Proteome of Chlamydomonas reinhardtii wild type, raif1 mutant and RAIF1-Venus complemented cells grown in the dark

RAIF1 is a conserved chloroplast protein needed for normal accumulation of ATP synthase subunits in Chlamydomonas reinhardtii. Whole cells of a wild-type strain, a raif1 insertional mutant from that background, and the mutant complemented with a RAIF1-Venus fusion were compared. All three were grown for a day in the dark in acetate-containing TAP medium, so they relied on acetate rather than photosynthesis for growth.

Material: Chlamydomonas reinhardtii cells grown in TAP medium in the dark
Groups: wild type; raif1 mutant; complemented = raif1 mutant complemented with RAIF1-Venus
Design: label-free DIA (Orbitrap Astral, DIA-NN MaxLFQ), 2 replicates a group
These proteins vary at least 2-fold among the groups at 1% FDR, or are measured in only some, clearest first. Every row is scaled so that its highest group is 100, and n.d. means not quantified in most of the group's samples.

Carbonic anhydrase 1 (CAH1): wild type = 36, raif1 mutant = 1, complemented = 100; TrmE-type G domain-containing protein (CHLRE_16g681238v5): wild type = 100, raif1 mutant = 5, complemented = 90; PBP domain-containing protein (CHLRE_15g635067v5): wild type = 75, raif1 mutant = 100, complemented = 6; Cre05.g248400_4532.1.p: wild type = 54, raif1 mutant = 4, complemented = 100; AAA+ ATPase domain-containing protein (CHLRE_05g234661v5): wild type = 100, raif1 mutant = 26, complemented = 8; CreCp.g802327_4532.1.p: wild type = 71, raif1 mutant = 8, complemented = 100; Uncharacterized protein (CHLRE_08g375450v5): wild type = 13, raif1 mutant = 100, complemented = 11; Thioredoxin domain-containing protein (CHLRE_02g093750v5): wild type = 100, raif1 mutant = 52, complemented = 13; Uncharacterized protein (CHLRE_05g246000v5): wild type = 15, raif1 mutant = 94, complemented = 100.

Few proteins pass the strict test for differences among the three strains. A TrmE-type G-domain protein and the protein Cre05.g248400 fall sharply in the mutant and return in the complemented line, the pattern expected for the disrupted gene or proteins that depend on it. The periplasmic carbonic anhydrase CAH1 is lowest in the mutant and highest in the complemented line, but it responds strongly to CO2 supply, and proteins that change only in the complemented line, such as a PBP-domain protein, probably reflect that separately derived strain rather than RAIF1.